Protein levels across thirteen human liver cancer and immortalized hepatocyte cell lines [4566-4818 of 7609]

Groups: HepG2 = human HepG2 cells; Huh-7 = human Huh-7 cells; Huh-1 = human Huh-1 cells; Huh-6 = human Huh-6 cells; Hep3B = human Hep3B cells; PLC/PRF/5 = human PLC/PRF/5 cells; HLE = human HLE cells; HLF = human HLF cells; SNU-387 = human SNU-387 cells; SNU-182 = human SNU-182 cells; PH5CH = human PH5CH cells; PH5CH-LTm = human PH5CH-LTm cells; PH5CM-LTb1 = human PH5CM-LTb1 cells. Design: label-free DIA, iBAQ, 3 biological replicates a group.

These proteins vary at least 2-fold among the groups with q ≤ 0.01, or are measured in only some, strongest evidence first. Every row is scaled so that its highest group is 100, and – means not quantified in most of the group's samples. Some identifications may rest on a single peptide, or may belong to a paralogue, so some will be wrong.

symbol,name,HepG2,Huh-7,Huh-1,Huh-6,Hep3B,PLC/PRF/5,HLE,HLF,SNU-387,SNU-182,PH5CH,PH5CH-LTm,PH5CM-LTb1
MARK1,Serine/threonine-protein kinase MARK1,20,53,29,35,58,69,38,37,44,86,68,98,100
DHX29,ATP-dependent RNA helicase DHX29,41,56,88,63,30,95,100,80,90,43,50,65,61
ARPC1B,Actin-related protein 2/3 complex subunit 1B,41,44,57,47,58,52,33,42,100,81,48,43,40
TBC1D22A,TBC1 domain family member 22A,65,44,57,63,100,70,30,32,72,27,49,42,29
SNX19,Sorting nexin-19,13,16,39,33,19,8,89,100,37,89,31,28,–
EEPD1,Endonuclease/exonuclease/phosphatase family domain-containing protein 1,33,20,26,24,100,21,10,10,11,77,8,5,5
PPAN,Suppressor of SWI4 1 homolog,67,55,78,49,50,69,69,70,30,48,76,84,100
REEP5,Receptor expression-enhancing protein 5,43,42,56,26,26,67,79,54,100,59,33,43,50
CKS2,Cyclin-dependent kinases regulatory subunit 2,17,100,56,85,56,36,32,68,10,42,54,19,12
SLCO2B1,Solute carrier organic anion transporter family member 2B1,50,15,65,100,–,14,–,–,–,–,–,–,–
GEMIN4,Gem-associated protein 4,49,43,94,69,42,26,67,86,34,39,71,95,100
JADE2,E3 ubiquitin-protein ligase Jade-2,13,23,31,–,22,29,61,50,44,79,52,100,89
PI4KB,Phosphatidylinositol 4-kinase beta,19,58,84,21,93,57,60,70,71,100,95,93,84
PHKB,Phosphorylase b kinase regulatory subunit beta,100,56,63,31,44,44,52,43,80,40,29,25,23
TRAPPC6B,Trafficking protein particle complex subunit 6B,100,34,57,33,47,63,20,25,27,53,34,25,26
FAM171A2,Protein FAM171A2,37,24,–,–,69,–,–,–,22,61,100,37,54
ARFGAP2,ADP-ribosylation factor GTPase-activating protein 2,56,58,47,56,100,42,43,53,49,62,43,41,38
MYO19,Unconventional myosin-XIX,79,21,100,52,94,80,58,68,75,8,70,64,58
FBN2,Fibrillin-2,–,–,6,–,39,–,–,–,–,100,–,–,–
NSUN5,28S rRNA (cytosine-C(5))-methyltransferase,71,43,79,100,46,38,48,45,45,48,47,43,47
RABGGTA,Geranylgeranyl transferase type-2 subunit alpha,100,63,42,42,35,43,33,41,43,51,37,53,61
DYNC1I2,Cytoplasmic dynein 1 intermediate chain 2,46,64,51,31,47,62,51,41,100,61,55,85,80
ESRRA,Steroid hormone receptor ERR1,39,28,36,44,64,14,22,16,–,13,66,69,100
TELO2,Telomere length regulation protein TEL2 homolog,38,49,33,41,87,25,98,80,42,58,96,98,100
GRK6,G protein-coupled receptor kinase 6,37,100,86,52,29,50,63,38,74,69,42,16,40
ZDHHC3,Palmitoyltransferase ZDHHC3,38,70,78,100,42,73,19,47,46,53,24,9,11
LIG3,DNA ligase 3,63,59,85,100,65,41,34,37,61,39,42,47,38
MUS81,Structure-specific endonuclease subunit MUS81,9,84,26,29,45,–,77,61,82,–,40,84,100
PYCR2,Pyrroline-5-carboxylate reductase 2,100,48,35,54,46,93,26,53,72,85,67,74,81
SRP9,Signal recognition particle 9 kDa protein,60,54,77,39,100,64,46,47,45,74,59,60,59
RBM45,RNA-binding protein 45,71,46,73,100,43,84,71,72,42,76,45,28,29
NHERF2,Na(+)/H(+) exchange regulatory cofactor NHE-RF2,11,15,41,6,20,10,3,42,100,56,44,22,49
EXOC3,Exocyst complex component 3,59,35,84,33,79,74,58,62,100,96,71,66,54
PRR11,Proline-rich protein 11,26,57,6,21,82,32,87,67,100,20,63,94,85
EIF4B,Eukaryotic translation initiation factor 4B,45,60,100,59,66,58,93,74,45,30,66,90,74
CSNK2A2,Casein kinase II subunit alpha',99,52,88,80,46,100,87,85,40,74,59,49,50
NSUN4,5-cytosine rRNA methyltransferase NSUN4,100,38,75,73,39,49,40,41,25,36,44,49,45
RNMT,mRNA cap guanine-N(7) methyltransferase,59,67,87,39,44,61,56,54,60,100,64,90,100
PHC1,Polyhomeotic-like protein 1,13,–,–,16,13,22,100,69,–,15,17,–,–
KIF20B,Kinesin-like protein KIF20B,31,36,76,67,34,47,78,66,21,21,100,80,74
UBAP1,Ubiquitin-associated protein 1,22,51,33,38,62,51,61,33,100,51,53,77,84
DCAF13,DDB1- and CUL4-associated factor 13,100,45,91,76,67,69,94,65,30,55,78,63,74
SPPL2C,Signal peptide peptidase-like 2C,20,43,23,33,48,22,40,32,100,65,44,54,39
MCL1,Induced myeloid leukemia cell differentiation protein Mcl-1,59,47,70,81,85,16,36,34,94,61,71,80,100
NUFIP1,FMR1-interacting protein NUFIP1,40,15,19,42,–,6,44,39,–,–,65,99,100
MORF4L1,Mortality factor 4-like protein 1,58,100,59,60,48,47,52,74,24,24,68,54,60
SMC2,Structural maintenance of chromosomes protein 2,34,57,66,62,69,45,70,50,64,51,91,94,100
NIFK,MKI67 FHA domain-interacting nucleolar phosphoprotein,100,51,78,91,55,70,71,77,26,55,57,39,52
ERBB2,Receptor tyrosine-protein kinase erbB-2,86,72,30,38,93,80,58,72,74,57,64,100,95
UPF1,Regulator of nonsense transcripts 1,45,100,49,65,70,51,45,43,56,66,61,59,55
CCDC186,Coiled-coil domain-containing protein 186,41,48,32,77,21,76,77,76,100,94,63,44,35
PHLDA3,Pleckstrin homology-like domain family A member 3,43,–,–,100,–,–,24,3,20,32,27,10,7
FBXO6,F-box only protein 6,29,32,71,92,10,100,11,–,14,24,–,–,–
QSER1,Glutamine and serine-rich protein 1,45,35,74,52,67,33,95,100,20,58,70,72,70
ACTR6,Actin-related protein 6,26,33,100,24,28,68,25,20,36,13,20,6,8
HSD17B4,Peroxisomal multifunctional enzyme type 2,84,87,62,89,73,100,73,55,91,51,37,41,44
C11orf98,Uncharacterized protein C11orf98,58,43,64,76,45,72,100,81,23,48,64,68,61
CD151,CD151 antigen,14,30,25,35,32,31,100,93,42,36,16,32,21
EEF1G,Elongation factor 1-gamma,52,72,75,62,74,99,79,75,40,59,80,90,100
OTUD5,OTU domain-containing protein 5,40,85,56,67,30,76,70,100,63,16,35,16,25
PHIP,PH-interacting protein,70,100,65,37,50,25,51,36,60,48,66,53,46
UBXN1,UBX domain-containing protein 1,39,70,62,32,75,79,85,77,57,74,71,100,92
PBX2,Pre-B-cell leukemia transcription factor 2,57,42,21,41,100,20,51,57,16,51,29,32,30
MGAT2,"Alpha-1,6-mannosyl-glycoprotein 2-beta-N-acetylglucosaminyltransferase",56,92,90,34,50,100,38,45,80,61,51,49,38
MAPK14,Mitogen-activated protein kinase 14,77,51,74,67,100,43,60,50,95,34,68,50,51
PTPRS,Receptor-type tyrosine-protein phosphatase S,100,–,–,–,4,10,18,–,37,23,26,31,10
DCTN3,Dynactin subunit 3,30,54,46,33,60,62,70,71,100,60,60,62,60
ALG1,Chitobiosyldiphosphodolichol beta-mannosyltransferase,77,30,32,100,26,50,38,44,42,36,33,46,41
MAPKAPK2,MAP kinase-activated protein kinase 2,40,49,40,63,49,36,48,48,100,60,69,74,68
EIPR1,EARP and GARP complex-interacting protein 1,100,41,78,36,62,92,54,61,47,83,40,49,50
BCL2L2,Bcl-2-like protein 2,99,29,100,58,36,83,59,76,85,58,50,10,20
CTNND1,Catenin delta-1,72,63,82,57,100,74,41,42,61,66,55,43,52
MMRN2,Multimerin-2,100,–,77,89,33,81,49,27,7,72,36,13,6
FTSJ3,pre-rRNA 2'-O-ribose RNA methyltransferase FTSJ3,92,57,66,47,48,81,100,96,34,36,51,61,90
DMAC2,Distal membrane-arm assembly complex protein 2,66,80,91,64,100,68,56,56,48,98,44,24,15
ABCB7,"Iron-sulfur clusters transporter ABCB7, mitochondrial",48,32,84,66,42,100,78,66,75,100,50,60,53
KIFAP3,Kinesin-associated protein 3,57,35,63,38,32,83,82,84,64,100,67,76,83
NOL11,Nucleolar protein 11,100,45,72,86,43,76,65,75,32,38,51,55,60
LSM1,U6 snRNA-associated Sm-like protein LSm1,37,97,28,22,100,70,80,48,61,48,74,72,86
MYO1A,Unconventional myosin-Ia,62,52,100,62,49,39,32,33,49,50,46,39,43
CUL5,Cullin-5,68,46,51,46,34,48,55,50,48,100,38,43,44
PELO,Protein pelota homolog,53,94,100,72,31,79,86,80,65,83,65,57,50
MMACHC,Cyanocobalamin reductase / alkylcobalamin dealkylase,28,16,42,58,42,15,53,100,9,30,27,74,15
METAP1,Methionine aminopeptidase 1,55,38,75,45,46,85,100,91,34,65,60,61,54
OTUD4,OTU domain-containing protein 4,38,35,43,28,31,45,67,74,27,50,66,100,98
MASP1,Mannan-binding lectin serine protease 1,–,100,–,–,11,–,–,–,9,–,–,5,–
CHURC1,Protein Churchill,49,29,37,17,67,34,100,94,29,30,20,55,40
SREBF2,Sterol regulatory element-binding protein 2,67,100,46,90,62,39,30,22,35,34,27,15,17
OSBPL5,Oxysterol-binding protein-related protein 5,64,65,68,58,70,80,75,100,81,95,58,16,23
MTHFS,5-formyltetrahydrofolate cyclo-ligase,61,37,70,50,100,72,36,35,24,26,38,49,32
ARPC5L,Actin-related protein 2/3 complex subunit 5-like protein,44,66,57,54,60,33,40,27,100,65,79,98,87
BUD23,18S rRNA (guanine-N(7))-methyltransferase,61,34,68,100,49,98,79,89,33,67,82,76,71
DYNLRB2,Dynein light chain roadblock-type 2,20,42,23,22,37,23,71,30,100,36,51,85,84
AGK,"Acylglycerol kinase, mitochondrial",100,71,84,66,49,30,37,46,70,62,52,48,48
PA2G4,Proliferation-associated protein 2G4,43,54,100,47,39,57,83,63,35,34,53,63,70
MAP3K4,Mitogen-activated protein kinase kinase kinase 4,60,45,47,26,59,50,46,40,100,96,42,51,34
CBX3,Chromobox protein homolog 3,44,58,65,63,100,34,62,54,50,47,95,84,73
NOMO2,BOS complex subunit NOMO2,100,93,61,83,85,89,44,46,74,55,62,79,81
TRMT10C,tRNA methyltransferase 10 homolog C,74,61,100,85,59,81,43,35,38,82,73,81,89
TBRG4,FAST kinase domain-containing protein 4,84,33,72,55,100,89,35,52,44,40,86,85,71
POLR1A,DNA-directed RNA polymerase I subunit RPA1,82,54,77,100,76,45,69,57,40,53,81,85,76
TMEM209,Transmembrane protein 209,46,35,38,55,57,32,41,45,100,52,59,54,56
STK11IP,Serine/threonine-protein kinase 11-interacting protein,63,46,34,36,14,65,54,92,14,20,100,81,86
HEMK2,Methyltransferase HEMK2,66,11,44,78,33,83,63,90,7,100,45,14,16
HNRNPM,Heterogeneous nuclear ribonucleoprotein M,83,84,66,69,100,39,65,58,64,64,83,81,87
MAB21L4,Protein mab-21-like 4,3,–,–,100,54,–,–,–,–,–,–,–,–
EPS15L1,Epidermal growth factor receptor substrate 15-like 1,48,56,43,41,57,37,48,41,100,58,72,89,91
DDX41,Probable ATP-dependent RNA helicase DDX41,76,50,62,30,42,89,69,75,52,100,50,56,55
NT5DC2,5'-nucleotidase domain-containing protein 2,82,30,41,63,36,31,17,10,13,100,43,32,29
SETD1A,Histone-lysine N-methyltransferase SETD1A,87,59,28,56,100,41,70,80,46,85,91,93,83
VPS13C,Intermembrane lipid transfer protein VPS13C,52,52,37,51,52,100,42,39,90,67,30,37,48
MAX,Protein max,42,31,30,30,34,34,30,26,82,52,72,100,100
UBP1,Upstream-binding protein 1,56,100,58,55,35,14,50,30,67,37,31,21,21
B3GALT6,"Beta-1,3-galactosyltransferase 6",51,68,37,100,84,76,22,56,28,64,36,25,19
AP2A2,AP-2 complex subunit alpha-2,79,39,64,64,87,45,69,73,75,100,73,81,87
ACAD9,"Complex I assembly factor ACAD9, mitochondrial",60,82,77,76,82,59,33,39,100,56,55,51,56
HINT1,Adenosine 5'-monophosphoramidase HINT1,35,41,58,22,47,30,36,22,100,32,27,39,35
OSGIN1,Oxidative stress-induced growth inhibitor 1,11,16,77,17,46,9,51,20,31,100,32,–,1
PTPN11,Tyrosine-protein phosphatase non-receptor type 11,66,98,48,54,100,89,69,79,41,81,80,70,75
SIPA1L1,Signal-induced proliferation-associated 1-like protein 1,32,61,36,53,42,38,5,19,20,100,31,26,10
GOLPH3L,Golgi phosphoprotein 3-like,28,54,51,50,100,72,38,44,36,44,57,63,53
ZNF830,Zinc finger protein 830,100,23,89,32,73,27,45,40,37,30,49,37,43
ISY1,Pre-mRNA-splicing factor ISY1 homolog,42,52,69,36,100,21,63,36,70,50,96,79,82
UBE4A,Ubiquitin conjugation factor E4 A,56,56,96,59,60,100,88,58,53,82,29,20,30
CORO1C,Coronin-1C,59,76,47,55,73,42,100,95,86,47,69,73,69
FMC1,Protein FMC1 homolog,79,64,86,97,38,31,45,28,33,75,84,92,100
PRKD3,Serine/threonine-protein kinase D3,26,100,18,10,74,33,57,45,19,84,49,37,37
SMC3,Structural maintenance of chromosomes protein 3,47,60,49,53,50,46,78,76,100,45,75,88,82
PRRC1,Protein PRRC1,51,52,40,36,27,59,64,39,100,87,32,35,33
SCRN3,Secernin-3,18,28,56,19,19,47,33,54,100,42,36,26,37
MTA3,Metastasis-associated protein MTA3,65,66,54,100,68,40,54,59,32,88,61,54,57
COPE,Coatomer subunit epsilon,74,86,71,76,79,100,51,48,76,77,49,39,35
IST1,IST1 homolog,100,93,54,47,64,40,38,46,53,53,56,77,74
HROB,Homologous recombination OB-fold protein,–,1,9,24,–,12,23,40,–,–,100,8,11
COX7A2,"Cytochrome c oxidase subunit 7A2, mitochondrial",100,57,38,56,51,88,31,30,62,61,59,55,50
VPS39,Vam6/Vps39-like protein,33,36,39,50,67,60,49,46,26,100,44,36,31
UBXN4,UBX domain-containing protein 4,65,69,34,49,52,52,36,30,100,53,43,50,48
POU2F1,"POU domain, class 2, transcription factor 1",69,77,59,80,61,58,42,54,29,49,77,77,100
CD74,HLA class II histocompatibility antigen gamma chain,81,–,–,41,23,–,–,–,100,–,–,–,–
NUP42,Nucleoporin NUP42,52,52,64,67,91,32,42,41,43,48,85,97,100
CHMP5,Charged multivesicular body protein 5,35,51,44,36,49,57,36,40,92,100,47,53,59
ISCA1,"Iron-sulfur cluster assembly 1 homolog, mitochondrial",53,100,79,56,38,66,35,32,50,29,36,53,54
UBE2A,Ubiquitin-conjugating enzyme E2 A,24,50,52,42,40,44,100,62,50,94,82,33,39
OTUD3,OTU domain-containing protein 3,–,–,–,100,–,–,22,20,–,36,–,7,9
NAA50,N-alpha-acetyltransferase 50,52,66,79,73,67,71,91,100,40,62,86,92,99
SSBP1,"Single-stranded DNA-binding protein, mitochondrial",39,52,95,82,35,100,43,26,90,90,67,80,90
ASCC3,Activating signal cointegrator 1 complex subunit 3,78,62,62,100,59,54,52,61,83,29,45,40,32
NECTIN3,Nectin-3,27,100,–,–,35,–,83,46,52,–,13,16,–
CARMIL1,F-actin-uncapping protein LRRC16A,21,15,44,90,89,62,100,71,12,36,40,29,23
OSBPL2,Oxysterol-binding protein-related protein 2,74,77,54,77,55,70,49,44,82,100,54,32,37
UBN1,Ubinuclein-1,46,41,80,100,29,93,38,60,81,30,43,4,–
DHX37,Probable ATP-dependent RNA helicase DHX37,94,77,46,100,75,90,79,96,23,82,78,43,41
C1QBP,"Complement component 1 Q subcomponent-binding protein, mitochondrial",53,43,100,39,42,40,25,35,21,17,37,37,44
SCAMP1,Secretory carrier-associated membrane protein 1,35,48,30,22,24,24,80,56,100,87,33,46,37
TYSND1,Peroxisomal leader peptide-processing protease,54,–,32,20,35,100,17,9,–,37,74,83,34
PTAR1,Protein prenyltransferase alpha subunit repeat-containing protein 1,36,85,37,87,44,33,28,28,80,34,61,100,96
TMF1,TATA element modulatory factor,24,34,28,37,18,37,60,34,100,51,38,44,41
HNRNPD,Heterogeneous nuclear ribonucleoprotein D0,72,60,42,57,75,47,42,43,56,53,75,99,100
THAP4,Peroxynitrite isomerase THAP4,89,50,64,94,22,8,31,61,36,18,65,100,70
MBLAC2,Acyl-coenzyme A thioesterase MBLAC2,68,27,52,7,18,26,100,85,43,80,30,40,14
MTCL3,Microtubule cross-linking factor 3,–,12,19,–,–,9,100,64,34,12,17,19,24
FUBP1,Far upstream element-binding protein 1,33,26,46,36,26,44,72,41,63,55,74,100,93
TRMT11,tRNA (guanine(10)-N(2))-methyltransferase TRMT11,100,43,77,78,98,84,31,41,46,43,50,51,59
MAGEA12,Melanoma-associated antigen 12,–,–,77,9,–,18,55,100,–,–,–,–,–
BAG6,Large proline-rich protein BAG6,57,43,50,65,100,49,58,57,63,58,82,87,84
MIOS,GATOR2 complex protein MIOS,31,21,27,55,50,30,53,100,29,44,30,31,31
ATP6V0A1,V-type proton ATPase 116 kDa subunit a 1,52,56,85,37,36,83,100,67,32,67,44,54,55
GMEB2,Glucocorticoid modulatory element-binding protein 2,30,38,41,38,22,20,59,40,60,40,60,98,100
DNTTIP2,Deoxynucleotidyltransferase terminal-interacting protein 2,91,45,100,76,46,67,82,79,39,51,69,77,81
OSBPL6,Oxysterol-binding protein-related protein 6,4,16,–,–,11,–,–,–,100,5,–,29,–
LINC02877,Putative uncharacterized protein encoded by LINC02877,–,56,26,47,40,15,–,–,–,–,47,100,67
RAD51D,DNA repair protein RAD51 homolog 4,11,–,57,39,16,33,18,24,–,–,38,90,100
ARHGAP12,Rho GTPase-activating protein 12,92,50,90,72,97,100,91,95,84,13,78,74,33
STARD9,StAR-related lipid transfer protein 9,30,100,20,19,50,9,–,–,90,37,65,61,62
PPP1CB,Serine/threonine-protein phosphatase PP1-beta catalytic subunit,45,35,46,56,34,46,57,57,38,100,48,53,53
HIRIP3,HIRA-interacting protein 3,54,28,38,33,100,31,62,89,62,48,76,78,63
NUBP1,Cytosolic Fe-S cluster assembly factor NUBP1,100,40,49,54,50,56,55,57,98,48,70,83,67
GNL3,Guanine nucleotide-binding protein-like 3,80,41,74,78,36,49,100,61,29,43,52,58,64
ARHGAP21,Rho GTPase-activating protein 21,20,32,26,28,19,25,45,37,100,23,26,23,24
SSB,Lupus La protein,100,79,90,97,41,95,39,44,46,82,39,40,42
LMBRD1,Lysosomal cobalamin transport escort protein LMBD1,29,81,37,18,70,57,32,20,100,17,22,29,45
MAPKAP1,Target of rapamycin complex 2 subunit MAPKAP1,68,70,100,18,52,28,7,17,11,88,45,8,21
ELP4,Elongator complex protein 4,31,76,100,35,38,41,64,69,40,54,60,98,91
RAB11FIP4,Rab11 family-interacting protein 4,51,51,35,28,49,100,35,29,–,33,17,–,–
SKP1,S-phase kinase-associated protein 1,42,76,38,31,62,20,89,32,86,89,74,95,100
RAB6B,Ras-related protein Rab-6B,–,38,–,48,12,37,22,4,–,100,27,26,25
CENPL,Centromere protein L,–,–,–,–,5,–,25,22,36,–,43,100,94
POLG,DNA polymerase subunit gamma-1,100,68,47,63,63,57,22,29,25,44,37,35,38
LRRFIP1,Leucine-rich repeat flightless-interacting protein 1,35,42,32,37,48,25,23,39,100,44,54,57,51
HMGB2,High mobility group protein B2,100,87,39,56,60,40,85,83,80,24,78,47,47
ACE,Angiotensin-converting enzyme,–,1,–,–,–,17,–,–,–,40,–,59,100
SULT1A2,Sulfotransferase 1A2,100,–,–,19,16,–,–,–,–,–,–,–,–
NAB1,NGFI-A-binding protein 1,23,18,–,53,24,63,53,56,16,100,52,10,44
QRSL1,"Glutamyl-tRNA(Gln) amidotransferase subunit A, mitochondrial",62,77,63,61,84,100,84,66,22,27,43,44,26
DBT,"Lipoamide acyltransferase component of branched-chain alpha-keto acid dehydrogenase complex, mitochondrial",77,77,79,57,48,49,38,31,100,80,42,44,59
TTC9C,Tetratricopeptide repeat protein 9C,64,96,96,66,100,87,73,77,36,98,68,27,27
EPDR1,Mammalian ependymin-related protein 1,42,–,49,–,13,5,37,9,100,–,23,29,13
PIK3R1,Phosphatidylinositol 3-kinase regulatory subunit alpha,40,39,46,37,45,32,29,28,56,100,30,43,37
WDR89,WD repeat-containing protein 89,100,70,57,71,29,56,44,53,19,61,37,31,47
CDC7,Cell division cycle 7-related protein kinase,20,49,50,67,26,30,95,100,78,43,52,52,36
IFT46,Intraflagellar transport protein 46 homolog,12,19,–,33,–,–,91,87,76,100,46,–,–
BRMS1L,Breast cancer metastasis-suppressor 1-like protein,100,34,83,56,17,81,29,33,–,67,48,65,78
CTNNBIP1,Beta-catenin-interacting protein 1,100,4,–,–,74,–,29,–,10,–,4,–,–
CRK,Adapter molecule crk,59,79,98,54,100,35,56,75,82,47,88,66,75
DMXL2,DmX-like protein 2,45,78,50,19,44,100,48,46,39,25,48,46,56
IPPK,Inositol-pentakisphosphate 2-kinase,14,–,54,80,49,–,24,–,47,–,50,100,89
ASDURF,ASNSD1 upstream open reading frame protein,60,61,100,68,47,94,55,70,30,52,78,22,17
GDPD3,Lysophospholipase D GDPD3,100,–,–,–,7,–,–,–,–,–,–,–,–
SETDB2,Histone-lysine N-methyltransferase SETDB2,100,5,75,56,72,55,46,72,3,31,40,6,7
VPS29,Vacuolar protein sorting-associated protein 29,52,46,67,45,38,100,78,91,73,62,45,58,63
NUDT14,Uridine diphosphate glucose pyrophosphatase NUDT14,–,–,4,100,27,63,7,24,35,47,38,–,–
WNK4,Serine/threonine-protein kinase WNK4,51,38,–,–,9,10,–,–,–,23,70,57,100
ATP6V0D1,V-type proton ATPase subunit d 1,54,51,69,39,50,76,91,73,86,69,70,94,100
MRPL51,Large ribosomal subunit protein mL51,100,51,81,68,49,51,34,33,13,41,29,–,–
OSCP1,Protein OSCP1,36,67,39,41,44,100,37,31,71,52,31,33,39
GLB1L2,Beta-galactosidase-1-like protein 2,–,–,–,100,–,–,7,–,–,–,–,–,–
PRPF19,Pre-mRNA-processing factor 19,74,100,84,70,92,52,63,66,45,99,71,80,80
DPY19L1,Protein C-mannosyl-transferase DPY19L1,23,16,17,22,43,29,43,39,100,31,34,27,18
USP8,Ubiquitin carboxyl-terminal hydrolase 8,32,38,100,69,57,59,31,35,50,32,56,60,59
CHAMP1,Chromosome alignment-maintaining phosphoprotein 1,50,56,50,58,100,49,27,40,59,77,70,76,71
PRDM10,PR domain zinc finger protein 10,42,60,100,32,57,36,64,75,17,20,37,–,12
PDP2,"[Pyruvate dehydrogenase [acetyl-transferring]]-phosphatase 2, mitochondrial",100,43,25,12,18,27,31,40,–,15,71,17,57
FBL,rRNA 2'-O-methyltransferase fibrillarin,100,65,96,72,65,63,79,78,40,67,49,46,56
ARHGAP1,Rho GTPase-activating protein 1,55,44,42,49,100,72,57,75,81,49,38,49,45
IMPA1,Inositol monophosphatase 1,49,100,34,31,73,81,42,33,83,55,56,64,61
KLHL21,Kelch-like protein 21,–,10,7,–,–,–,66,100,13,14,4,9,35
ZNF770,Zinc finger protein 770,96,53,100,100,78,33,22,11,–,44,74,55,4
UBA2,SUMO-activating enzyme subunit 2,81,74,83,38,87,92,88,97,64,100,52,66,51
TIMM10B,Mitochondrial import inner membrane translocase subunit Tim10 B,95,100,60,90,82,53,50,53,–,81,65,12,–
LIPT2,"Octanoyl-[acyl-carrier-protein]:protein N-octanoyltransferase LIPT2, mitochondrial",31,–,–,49,10,21,7,–,24,100,–,–,–
STRN4,Striatin-4,61,70,40,49,60,61,100,95,75,80,52,39,39
CMC2,COX assembly mitochondrial protein 2 homolog,51,100,29,37,55,54,47,51,24,56,66,71,62
SUGCT,Succinyl-CoA:glutarate CoA-transferase,100,33,45,30,47,29,12,12,–,55,9,9,–
RUNX1,Runt-related transcription factor 1,27,15,13,8,–,–,12,22,52,100,53,16,10
TBC1D15,TBC1 domain family member 15,32,95,79,76,64,100,94,76,85,63,60,61,66
ANK2,Ankyrin-2,76,68,100,31,50,57,34,54,27,80,18,28,24
KIRREL3-AS3,Putative uncharacterized protein KIRREL3-AS3,45,27,23,20,–,23,–,19,67,16,11,100,–
RCHY1,RING finger and CHY zinc finger domain-containing protein 1,17,82,19,100,23,26,17,19,–,40,30,10,7
DAZAP1,DAZ-associated protein 1,76,47,91,25,89,100,88,77,29,51,40,42,45
LIG4,DNA ligase 4,14,23,26,39,35,100,6,23,27,34,37,45,44
EHMT2,Histone-lysine N-methyltransferase EHMT2,74,67,64,53,94,37,89,100,28,50,67,71,58
NEIL2,Endonuclease 8-like 2,47,–,–,–,9,–,100,69,–,15,–,16,14
CALCOCO2,Calcium-binding and coiled-coil domain-containing protein 2,55,66,59,27,39,52,65,58,100,22,27,31,31
TFB2M,"Dimethyladenosine transferase 2, mitochondrial",64,60,100,57,66,88,40,45,36,48,80,95,95
TMEM230,Transmembrane protein 230,47,32,27,34,24,25,68,50,100,30,40,51,43
MDFIC,MyoD family inhibitor domain-containing protein,–,100,–,–,32,–,33,26,97,32,14,27,6
NUTF2,Nuclear transport factor 2,51,91,42,31,56,24,58,38,62,100,59,67,69
PRDX5,"Peroxiredoxin-5, mitochondrial",55,45,80,56,85,93,49,35,100,56,49,49,43
PIP5K1A,Phosphatidylinositol 4-phosphate 5-kinase type-1 alpha,25,24,21,41,35,21,53,100,25,99,48,26,25
RANBP3,Ran-binding protein 3,76,66,46,37,100,39,43,47,46,50,42,41,40
RALGAPA1,Ral GTPase-activating protein subunit alpha-1,100,38,16,24,24,44,21,23,20,57,23,–,–
SLIT3,Slit homolog 3 protein,–,–,–,41,–,–,100,77,–,8,22,–,–
TEAD1,Transcriptional enhancer factor TEF-1,44,49,34,73,56,27,57,90,52,79,80,90,100